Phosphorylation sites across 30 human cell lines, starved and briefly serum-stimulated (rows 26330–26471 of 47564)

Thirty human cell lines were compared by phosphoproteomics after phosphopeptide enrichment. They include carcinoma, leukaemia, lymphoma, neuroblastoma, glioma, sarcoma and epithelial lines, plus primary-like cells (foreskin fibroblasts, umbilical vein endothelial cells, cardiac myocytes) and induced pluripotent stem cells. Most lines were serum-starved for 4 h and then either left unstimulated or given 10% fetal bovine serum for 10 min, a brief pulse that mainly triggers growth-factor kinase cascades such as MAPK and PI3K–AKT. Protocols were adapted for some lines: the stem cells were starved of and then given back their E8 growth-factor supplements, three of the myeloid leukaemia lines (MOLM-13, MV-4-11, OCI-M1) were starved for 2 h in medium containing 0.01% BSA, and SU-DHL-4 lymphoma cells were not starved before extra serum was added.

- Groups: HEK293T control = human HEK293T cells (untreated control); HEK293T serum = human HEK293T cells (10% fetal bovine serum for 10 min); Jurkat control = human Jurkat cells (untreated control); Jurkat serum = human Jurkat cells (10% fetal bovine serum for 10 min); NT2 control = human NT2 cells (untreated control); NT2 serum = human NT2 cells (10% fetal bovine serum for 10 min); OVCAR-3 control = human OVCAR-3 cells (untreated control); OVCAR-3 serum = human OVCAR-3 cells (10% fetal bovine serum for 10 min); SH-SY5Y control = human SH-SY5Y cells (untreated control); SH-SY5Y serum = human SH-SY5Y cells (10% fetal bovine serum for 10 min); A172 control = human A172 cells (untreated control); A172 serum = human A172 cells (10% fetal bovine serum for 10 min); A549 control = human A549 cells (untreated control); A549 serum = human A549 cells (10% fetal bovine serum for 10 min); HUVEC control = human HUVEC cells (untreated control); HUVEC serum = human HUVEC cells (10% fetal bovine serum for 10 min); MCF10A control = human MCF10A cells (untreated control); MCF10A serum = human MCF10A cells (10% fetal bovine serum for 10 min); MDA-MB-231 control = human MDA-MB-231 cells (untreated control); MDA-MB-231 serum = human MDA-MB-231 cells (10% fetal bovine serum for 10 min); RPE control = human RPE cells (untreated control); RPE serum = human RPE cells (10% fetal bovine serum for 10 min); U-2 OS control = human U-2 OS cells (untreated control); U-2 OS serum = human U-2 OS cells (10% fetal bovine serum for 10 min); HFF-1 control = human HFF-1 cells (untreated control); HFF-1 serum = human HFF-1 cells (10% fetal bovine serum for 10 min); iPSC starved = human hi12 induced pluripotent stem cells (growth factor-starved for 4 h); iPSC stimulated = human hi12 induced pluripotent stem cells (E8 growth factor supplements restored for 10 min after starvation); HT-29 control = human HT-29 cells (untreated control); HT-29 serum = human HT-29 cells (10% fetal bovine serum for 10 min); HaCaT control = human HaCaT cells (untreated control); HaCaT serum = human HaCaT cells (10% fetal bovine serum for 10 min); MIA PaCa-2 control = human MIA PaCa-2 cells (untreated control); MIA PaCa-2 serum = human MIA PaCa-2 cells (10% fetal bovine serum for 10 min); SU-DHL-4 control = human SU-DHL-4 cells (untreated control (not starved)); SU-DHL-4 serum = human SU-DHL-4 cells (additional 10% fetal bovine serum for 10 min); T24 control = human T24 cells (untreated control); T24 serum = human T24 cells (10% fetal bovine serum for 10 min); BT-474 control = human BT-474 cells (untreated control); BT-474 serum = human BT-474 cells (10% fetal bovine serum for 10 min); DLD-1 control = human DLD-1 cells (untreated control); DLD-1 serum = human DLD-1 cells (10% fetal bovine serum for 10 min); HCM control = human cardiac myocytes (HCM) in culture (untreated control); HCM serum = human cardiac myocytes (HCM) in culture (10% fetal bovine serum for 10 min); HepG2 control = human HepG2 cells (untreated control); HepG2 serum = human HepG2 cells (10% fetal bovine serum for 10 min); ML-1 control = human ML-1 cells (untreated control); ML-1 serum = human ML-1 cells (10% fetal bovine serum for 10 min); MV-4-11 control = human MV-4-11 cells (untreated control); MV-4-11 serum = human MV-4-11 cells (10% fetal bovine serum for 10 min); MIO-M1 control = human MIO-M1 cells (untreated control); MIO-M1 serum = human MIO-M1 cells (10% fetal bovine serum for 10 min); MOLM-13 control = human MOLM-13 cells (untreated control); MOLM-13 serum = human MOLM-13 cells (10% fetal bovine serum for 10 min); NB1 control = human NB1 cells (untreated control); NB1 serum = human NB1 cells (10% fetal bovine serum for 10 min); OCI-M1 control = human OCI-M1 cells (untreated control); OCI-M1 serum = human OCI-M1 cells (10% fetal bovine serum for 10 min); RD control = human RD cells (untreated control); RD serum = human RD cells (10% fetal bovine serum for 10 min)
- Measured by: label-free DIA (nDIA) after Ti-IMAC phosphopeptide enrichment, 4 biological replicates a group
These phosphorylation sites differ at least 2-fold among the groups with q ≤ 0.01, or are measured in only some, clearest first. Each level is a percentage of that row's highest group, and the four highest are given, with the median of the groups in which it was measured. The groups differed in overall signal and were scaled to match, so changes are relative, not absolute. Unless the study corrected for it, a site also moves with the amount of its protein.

- NACAD S1300 [O15069] — NB1 control (100), NB1 serum (72), A172 control (70), SH-SY5Y control (56), median of 10 (26)
- PRPH S81 [P41219] — NB1 control (100), NB1 serum (69), MV-4-11 control (2), MV-4-11 serum (<1)
- RNH1 S290 [P13489] — MOLM-13 serum (100), MV-4-11 control (99), MV-4-11 serum (87), MOLM-13 control (85), median of 8 (15)
- BLTP3B T420 [A0JNW5] — NB1 control (100), Jurkat control (94), MOLM-13 control (88), MOLM-13 serum (86), median of 24 (42)
- KRT20 S293 [P35900] — HT-29 serum (100), HT-29 control (78), DLD-1 control (7), DLD-1 serum (<1)
- CRMP1 S540 [Q14194] — NB1 serum (100), SH-SY5Y serum (85), NB1 control (64), SH-SY5Y control (38), median of 10 (23)
- POLR3F S59 [Q9H1D9] — HEK293T serum (100), HEK293T control (78), OCI-M1 serum (37), MIO-M1 serum (35), median of 18 (22)
- TRIM56 S471 [Q9BRZ2] — HFF-1 control (100), HUVEC control (65), A549 control (65), A172 control (63), median of 58 (26)
- ACTN1 S250 [P12814] — ML-1 control (100), ML-1 serum (82), HFF-1 control (51), HFF-1 serum (44), median of 10 (7)
- FDFT1 S206 [P37268] — HepG2 control (100), MOLM-13 control (100), MOLM-13 serum (97), HepG2 serum (76), median of 6 (76)
- MYPOP S242 [Q86VE0] — MIA PaCa-2 control (100), MV-4-11 serum (86), MV-4-11 control (74), HepG2 control (73), median of 16 (54)
- PUM1 S206 [Q14671] — RD control (100), OVCAR-3 serum (61), HUVEC control (52), RD serum (49), median of 26 (16)
- TMEM200A S323 [Q86VY9] — DLD-1 control (100), DLD-1 serum (76), HCM control (61), HCM serum (42), median of 6 (42)
- MYO10 S1244 [Q9HD67] — OVCAR-3 control (100), OVCAR-3 serum (66), iPSC starved (35), iPSC stimulated (24), median of 8 (10)
- FAM110A S229 [Q9BQ89] — MDA-MB-231 control (100), MDA-MB-231 serum (47), T24 control (46), HT-29 control (39), median of 8 (31)
- ZBTB1 S393 [Q9Y2K1] — HaCaT serum (100), T24 serum (80), MIA PaCa-2 serum (67), OVCAR-3 serum (56), median of 20 (14)
- TNRC18 T2146 [O15417] — MIO-M1 control (100), HFF-1 control (100), MIO-M1 serum (95), HaCaT control (91), median of 54 (39)
- ZNF609 S470 [O15014] — RD control (100), RD serum (99), BT-474 control (56), BT-474 serum (50), median of 20 (25)
- AGAP1 T305 [Q9UPQ3] — NB1 control (100), BT-474 control (66), RD control (63), NB1 serum (61), median of 30 (17)
- MYO10 S1021 [Q9HD67] — OVCAR-3 serum (100), OVCAR-3 control (85), NT2 control (51), iPSC starved (45), median of 14 (11)
- ABL2 S671 [P42684] — NT2 control (100), RD serum (95), RD control (90), NB1 control (89), median of 30 (18)
- ANLN T364 [Q9NQW6] — HaCaT control (100), HaCaT serum (94), T24 control (80), T24 serum (59), median of 26 (28)
- TMEM209 S278 [Q96SK2] — HT-29 control (100), MV-4-11 control (75), RD serum (58), NT2 control (56), median of 26 (30)
- CEP350 S473 [Q5VT06] — NB1 control (100), HepG2 serum (82), SH-SY5Y serum (81), NB1 serum (81), median of 60 (43)
- MYBBP1A S1267 [Q9BQG0] — Jurkat control (100), Jurkat serum (91), A549 control (83), MCF10A control (82), median of 60 (35)
- NACA T987 [E9PAV3] — RD serum (100), RD control (98), MOLM-13 serum (2), MOLM-13 control (1)
- PSTPIP1 S318 [O43586] — NB1 control (100), NB1 serum (89), MV-4-11 serum (11), MV-4-11 control (11), median of 8 (5)
- ZBTB21 S345 [Q9ULJ3] — MIA PaCa-2 serum (100), MIA PaCa-2 control (86), BT-474 serum (77), HEK293T serum (72), median of 60 (32)
- HDAC2 S347 [Q92769] — SH-SY5Y control (100), SH-SY5Y serum (76), MOLM-13 control (75), MOLM-13 serum (59), median of 26 (29)
- L1RE1 S166 [Q9UN81] — iPSC stimulated (100), NT2 serum (99), NT2 control (83), iPSC starved (78), median of 14 (47)
- SRRM2 S1329 [Q9UQ35] — MIA PaCa-2 serum (100), MIA PaCa-2 control (75), HUVEC serum (63), HUVEC control (61), median of 60 (36)
- KIF26B S1786 [Q2KJY2] — NB1 control (100), NB1 serum (91), SH-SY5Y control (71), SH-SY5Y serum (65), median of 12 (15)
- NAV1 S332 [Q8NEY1] — NB1 control (100), NB1 serum (86), RD control (44), RD serum (39), median of 6 (39)
- U2SURP S202 [O15042] — MIO-M1 serum (100), HEK293T control (41), HEK293T serum (26), NB1 serum (26), median of 22 (8)
- STING1 S358 [Q86WV6] — MIO-M1 serum (100), OCI-M1 control (77), HCM control (43), RD serum (41), median of 12 (17)
- OFD1 S850 [O75665] — A549 control (100), A549 serum (84), BT-474 serum (74), NT2 serum (71), median of 26 (22)
- TAF6 S672 [P49848] — SU-DHL-4 control (100), SH-SY5Y control (91), Jurkat control (88), HEK293T control (81), median of 34 (19)
- VWA8 S1707 [A3KMH1] — HepG2 serum (100), Jurkat serum (74), HepG2 control (66), Jurkat control (63), median of 30 (12)
- DAZAP1 T86 [Q96EP5] — MOLM-13 control (100), MV-4-11 serum (81), MV-4-11 control (72), SU-DHL-4 serum (42), median of 12 (15)
- SYNRG S812 [Q9UMZ2] — A549 serum (100), A549 control (89), BT-474 serum (69), A172 serum (65), median of 60 (37)
- KDF1 S179 [Q8NAX2] — HT-29 serum (100), OVCAR-3 control (70), HaCaT control (63), HaCaT serum (56), median of 8 (56)
- SHANK2 S1763 [Q9UPX8] — BT-474 control (100), BT-474 serum (76), A549 control (74), HepG2 control (53), median of 10 (41)
- CCDC138 S149 [Q96M89] — Jurkat control (100), Jurkat serum (95), NT2 serum (62), OCI-M1 control (58), median of 20 (18)
- NAV2 S860 [Q8IVL1] — ML-1 control (100), MIO-M1 serum (80), NT2 control (78), MIO-M1 control (76), median of 12 (38)
- BCLAF1 S578 [Q9NYF8] — T24 control (100), OVCAR-3 control (72), HaCaT serum (65), MIA PaCa-2 control (62), median of 38 (37)
- TOP3A S771 [Q13472] — T24 control (100), T24 serum (59), SH-SY5Y serum (51), U-2 OS serum (46), median of 16 (36)
- ARHGAP45 S878 [Q92619] — MOLM-13 serum (100), MOLM-13 control (84), MV-4-11 serum (75), MV-4-11 control (73), median of 6 (73)
- SMIM44 S30 [A0A286YF18] — DLD-1 serum (100), DLD-1 control (60), HEK293T control (20), HEK293T serum (20), median of 16 (8)
- DDR2 Y481 [Q16832] — HCM control (100), HCM serum (67), HFF-1 control (19), RD control (12), median of 12 (10)
- AFAP1L2 S334 [Q8N4X5] — ML-1 serum (100), ML-1 control (10), HaCaT serum (9), A549 serum (8), median of 12 (1)
- GRHL2 T500 [Q6ISB3] — HaCaT control (100), OVCAR-3 serum (95), MCF10A serum (93), DLD-1 serum (91), median of 14 (75)
- TP53BP1 S1705 [Q12888] — RD serum (100), RD control (65), OCI-M1 serum (51), OCI-M1 control (35), median of 16 (10)
- HNRNPA2B1 S344 [P22626] — SU-DHL-4 control (100), HT-29 serum (87), SU-DHL-4 serum (83), HT-29 control (80), median of 60 (42)
- HUWE1 S3919 [Q7Z6Z7] — MDA-MB-231 serum (100), MDA-MB-231 control (99), HCM control (92), MCF10A serum (86), median of 60 (53)
- KIF20B S864 [Q96Q89] — BT-474 serum (100), BT-474 control (50), DLD-1 control (28), DLD-1 serum (21), median of 22 (5)
- PNPLA2 S476 [Q96AD5] — MCF10A serum (100), MCF10A control (67), T24 serum (44), T24 control (40), median of 8 (13)
- SRRM2 S2272 [Q9UQ35] — RPE serum (100), HFF-1 serum (96), HCM serum (80), DLD-1 serum (74), median of 60 (42)
- HSP90AB1 S468 [P08238] — MOLM-13 serum (100), A172 serum (85), MOLM-13 control (84), OCI-M1 control (77), median of 24 (45)
- BRD2 S597 [P25440] — MOLM-13 control (100), MOLM-13 serum (76), HT-29 serum (72), SU-DHL-4 serum (39), median of 18 (8)
- NSMCE4A S377 [Q9NXX6] — SH-SY5Y control (100), U-2 OS control (92), SH-SY5Y serum (88), SU-DHL-4 control (84), median of 26 (28)
- TCP11L1 S55 [Q9NUJ3] — U-2 OS serum (100), U-2 OS control (99), OVCAR-3 serum (55), SU-DHL-4 serum (51), median of 32 (19)
- STRN3 S229 [Q13033] — MCF10A control (100), HFF-1 serum (91), MDA-MB-231 serum (89), MCF10A serum (88), median of 60 (54)
- UBAP2L S609 [Q14157] — HEK293T control (100), HEK293T serum (93), NT2 control (92), NB1 serum (87), median of 60 (54)
- CRMP1 S495 [Q14194] — NB1 serum (100), NB1 control (95), SH-SY5Y control (53), SH-SY5Y serum (34), median of 10 (13)
- SUCLG2 S202 [Q96I99] — HepG2 control (100), HepG2 serum (70), T24 serum (45), HCM serum (41), median of 16 (25)
- BCAR1 Y234 [P56945] — HUVEC serum (100), RPE serum (73), U-2 OS serum (71), A549 serum (68), median of 16 (10)
- PDZD2 T1619 [O15018] — NB1 control (100), NB1 serum (43), OVCAR-3 control (12), OVCAR-3 serum (9), median of 8 (1)
- ACVR1 S226 [Q04771] — iPSC stimulated (100), iPSC starved (75), DLD-1 control (46), DLD-1 serum (43), median of 24 (24)
- PTPDC1 T410 [A2A3K4] — MDA-MB-231 serum (100), NB1 serum (99), MDA-MB-231 control (87), NB1 control (62), median of 16 (6)
- RRS1 T56 [Q15050] — SU-DHL-4 control (100), HepG2 serum (69), SU-DHL-4 serum (67), MOLM-13 control (63), median of 26 (18)
- CDH1 T790 [P12830] — BT-474 serum (100), BT-474 control (78), DLD-1 serum (48), DLD-1 control (40), median of 10 (25)
- SIPA1L1 S258 [O43166] — HFF-1 control (100), U-2 OS control (68), DLD-1 control (43), OVCAR-3 control (36), median of 12 (16)
- TUBB6 S56 [Q9BUF5] — HUVEC serum (100), A172 control (70), T24 control (65), T24 serum (61), median of 12 (21)
- USP43 S625 [Q70EL4] — OVCAR-3 serum (100), OVCAR-3 control (96), MCF10A control (52), MCF10A serum (42), median of 16 (14)
- COBLL1 T607 [Q53SF7] — HaCaT control (100), HaCaT serum (94), HT-29 serum (58), MCF10A control (56), median of 12 (12)
- WDR77 T5 [Q9BQA1] — HepG2 serum (100), HepG2 control (90), ML-1 serum (84), ML-1 control (84), median of 60 (47)
- STXBP5 S193 [Q5T5C0] — MCF10A control (100), OVCAR-3 control (77), OVCAR-3 serum (76), MCF10A serum (71), median of 20 (9)
- RNF168 S470 [Q8IYW5] — NT2 control (100), Jurkat control (92), HaCaT control (91), HaCaT serum (79), median of 22 (40)
- C6orf132 S759 [Q5T0Z8] — OVCAR-3 control (100), OVCAR-3 serum (79), BT-474 control (49), DLD-1 control (46), median of 8 (45)
- AXDND1 Y576 [Q5T1B0] — MIO-M1 serum (100), MIO-M1 control (46), A549 control (25), SH-SY5Y control (19), median of 14 (11)
- RPRD1B S134 [Q9NQG5] — HT-29 control (100), T24 control (97), HT-29 serum (95), HaCaT control (91), median of 60 (50)
- EIF4ENIF1 S587 [Q9NRA8] — MV-4-11 serum (100), MIA PaCa-2 control (100), SU-DHL-4 control (99), MV-4-11 control (95), median of 60 (60)
- ALMS1 S2805 [Q8TCU4] — SH-SY5Y control (100), SH-SY5Y serum (98), NT2 serum (92), iPSC stimulated (78), median of 24 (27)
- RBL2 T986 [Q08999] — HFF-1 serum (100), HT-29 serum (90), HEK293T control (87), HT-29 control (80), median of 52 (15)
- ERO1A S106 [Q96HE7] — HCM control (100), HCM serum (13), RD control (2), MCF10A control (<1), median of 6 (<1)
- PAPSS1 S102 [O43252] — Jurkat serum (100), Jurkat control (88), HaCaT control (71), HaCaT serum (63), median of 10 (36)
- UGDH S47 [O60701] — HepG2 control (100), HepG2 serum (68), HCM control (58), A549 control (55), median of 14 (15)
- POLDIP2 T292 [Q9Y2S7] — A549 control (100), A549 serum (93), A172 control (92), A172 serum (92), median of 60 (41)
- ZBED4 Y525 [O75132] — BT-474 serum (100), Jurkat serum (81), BT-474 control (74), OCI-M1 control (74), median of 16 (50)
- RFX1 S159 [P22670] — BT-474 serum (100), BT-474 control (100), SU-DHL-4 control (86), HT-29 control (73), median of 60 (41)
- AFG2A S34 [Q8NB90] — SH-SY5Y control (100), SH-SY5Y serum (98), A549 control (98), OVCAR-3 control (96), median of 24 (56)
- MAP4K4 S656 [O95819] — NT2 control (100), SU-DHL-4 serum (88), T24 control (82), SU-DHL-4 control (79), median of 20 (43)
- RIN2 S486 [Q8WYP3] — T24 control (100), T24 serum (94), HUVEC serum (49), ML-1 serum (47), median of 22 (22)
- BCLAF1 T341 [Q9NYF8] — SU-DHL-4 serum (100), SU-DHL-4 control (86), HaCaT control (59), HaCaT serum (53), median of 20 (28)
- LZTS3 T207 [O60299] — HepG2 serum (100), HepG2 control (73), OVCAR-3 control (72), OVCAR-3 serum (72), median of 10 (27)
- USP8 S718 [P40818] — A549 control (100), A549 serum (100), HFF-1 control (91), HFF-1 serum (83), median of 60 (43)
- MAP7D3 S530 [Q8IWC1] — ML-1 control (100), U-2 OS serum (66), RD control (54), MIA PaCa-2 control (53), median of 20 (14)
- RAB11FIP1 T292 [Q6WKZ4] — ML-1 serum (100), ML-1 control (52), BT-474 control (22), HaCaT serum (19), median of 10 (11)
- MDC1 T1302 [Q14676] — MIO-M1 control (100), MIO-M1 serum (93), HT-29 control (69), HT-29 serum (56), median of 42 (21)
- SHANK2 S1761 [Q9UPX8] — BT-474 control (100), BT-474 serum (76), A549 control (58), HepG2 control (53), median of 10 (41)
- CDC42BPA T1618 [Q5VT25] — OCI-M1 control (100), RPE serum (57), A549 control (41), OCI-M1 serum (34), median of 8 (33)
- IKZF5 T234 [Q9H5V7] — OCI-M1 serum (100), OCI-M1 control (96), RD serum (54), MOLM-13 serum (30), median of 8 (30)
- NHSL2 S426 [Q5HYW2] — ML-1 control (100), HCM serum (57), HCM control (39), U-2 OS control (18), median of 12 (10)
- CDK16 S42 [Q00536] — T24 serum (100), MDA-MB-231 control (62), U-2 OS control (45), MIA PaCa-2 control (40), median of 32 (15)
- KIAA0753 S700 [Q2KHM9] — T24 serum (100), MCF10A serum (78), A549 serum (63), ML-1 serum (60), median of 24 (10)
- ANKRD26 S11 [Q9UPS8] — A172 serum (100), A172 control (57), MDA-MB-231 control (53), HEK293T control (42), median of 16 (19)
- PEX1 S1209 [O43933] — DLD-1 serum (100), OCI-M1 serum (92), HT-29 control (79), HCM serum (77), median of 54 (31)
- UBR1 T21 [Q8IWV7] — HT-29 serum (100), HT-29 control (99), NB1 serum (77), HCM serum (74), median of 60 (33)
- UBR3 S1199 [Q6ZT12] — HCM serum (100), ML-1 serum (40), HCM control (28), MCF10A serum (5), median of 10 (4)
- PRICKLE2 S482 [Q7Z3G6] — MIO-M1 serum (100), HCM serum (74), HCM control (65), MIO-M1 control (62), median of 12 (46)
- KMT2A T1845 [Q03164] — SH-SY5Y serum (100), A172 control (100), NB1 serum (98), MDA-MB-231 serum (98), median of 60 (52)
- ATXN7 S664 [O15265] — OCI-M1 control (100), MIO-M1 serum (99), DLD-1 serum (77), NT2 control (59), median of 22 (39)
- CASKIN2 T828 [Q8WXE0] — A172 serum (100), A172 control (84), HUVEC serum (73), NB1 serum (60), median of 26 (19)
- LIN37 S182 [Q96GY3] — A172 serum (100), OCI-M1 control (95), OCI-M1 serum (90), A172 control (85), median of 54 (29)
- FAM20C S75 [Q8IXL6] — HCM serum (100), HCM control (96), RPE control (60), RPE serum (60), median of 10 (7)
- MKI67 T2268 [P46013] — HaCaT control (100), T24 control (67), HaCaT serum (62), MIA PaCa-2 serum (51), median of 18 (10)
- LIMA1 S704 [Q9UHB6] — MCF10A serum (100), MIA PaCa-2 control (38), MCF10A control (26), T24 serum (24), median of 10 (3)
- TCOF1 T1175 [Q13428] — T24 control (100), T24 serum (89), iPSC starved (78), U-2 OS control (69), median of 24 (13)
- ARPC1A S2 [Q92747] — BT-474 control (100), BT-474 serum (80), NB1 control (56), RPE control (49), median of 26 (20)
- RAB11FIP5 S549 [Q9BXF6] — HFF-1 serum (100), HFF-1 control (79), HCM serum (64), HCM control (56), median of 6 (56)
- VARS1 S525 [P26640] — A172 control (100), U-2 OS serum (93), A172 serum (85), HepG2 control (60), median of 48 (16)
- PALS1 S372 [Q8N3R9] — MIO-M1 serum (100), HCM serum (26), HCM control (20), T24 control (17), median of 16 (11)
- ECT2 Y429 [Q9H8V3] — BT-474 control (100), MIA PaCa-2 control (82), BT-474 serum (78), DLD-1 control (61), median of 22 (21)
- PRP4K S32 [Q13523] — Jurkat control (100), MIA PaCa-2 control (59), OVCAR-3 serum (53), MIA PaCa-2 serum (35), median of 18 (9)
- ZNF148 S438 [Q9UQR1] — U-2 OS serum (100), A172 serum (71), MOLM-13 serum (68), Jurkat serum (53), median of 36 (19)
- SRSF8 S173 [Q9BRL6] — SU-DHL-4 control (100), Jurkat control (95), SU-DHL-4 serum (86), Jurkat serum (82), median of 38 (27)
- KIF20A S683 [O95235] — NT2 control (100), iPSC starved (89), BT-474 serum (82), iPSC stimulated (78), median of 22 (27)
- CIAO2A S5 [Q9H5X1] — MOLM-13 control (100), MOLM-13 serum (92), SU-DHL-4 control (70), MV-4-11 serum (47), median of 22 (25)
- GAS2L1 S492 [Q99501] — Jurkat serum (100), Jurkat control (89), MDA-MB-231 control (86), MDA-MB-231 serum (81), median of 26 (19)
- MAP1S S640 [Q66K74] — HUVEC control (100), HUVEC serum (94), HFF-1 control (93), NT2 control (89), median of 60 (41)
- NPAT T1270 [Q14207] — NT2 control (100), SH-SY5Y control (51), NT2 serum (48), Jurkat serum (38), median of 26 (13)
- RAB6B S2 [Q9NRW1] — OVCAR-3 control (100), OVCAR-3 serum (68), U-2 OS control (36), HEK293T control (29), median of 18 (16)
- FOXK2 S428 [Q01167] — HepG2 serum (100), HepG2 control (92), HEK293T serum (83), HEK293T control (71), median of 60 (40)
- MDC1 S1775 [Q14676] — U-2 OS serum (100), HEK293T serum (65), U-2 OS control (56), DLD-1 serum (55), median of 60 (35)
- PLA2G4A S2 [P47712] — HCM serum (100), OCI-M1 serum (45), MCF10A serum (44), A549 serum (43), median of 16 (16)
- TOGARAM1 S850 [Q9Y4F4] — HCM serum (100), RD serum (91), RD control (57), A172 serum (53), median of 34 (13)
- WDR91 S256 [A4D1P6] — SU-DHL-4 control (100), SU-DHL-4 serum (74), HepG2 control (70), NT2 control (51), median of 22 (14)
- VIPAS39 S121 [Q9H9C1] — HCM serum (100), HFF-1 serum (98), HCM control (95), HUVEC control (92), median of 60 (45)
- FLG S507 [P20930] — OVCAR-3 control (100), OVCAR-3 serum (99), HaCaT control (16), HaCaT serum (11), median of 6 (11)
- MTSS1 T603 [O43312] — HCM serum (100), HCM control (72), HepG2 serum (34), HepG2 control (16), median of 12 (8)
- COPZ1 S166 [P61923] — HCM serum (100), HFF-1 serum (49), RPE serum (42), ML-1 serum (36), median of 12 (4)
- SRSF11 S207 [Q05519] — HFF-1 serum (100), HCM serum (88), RPE serum (78), DLD-1 serum (74), median of 60 (46)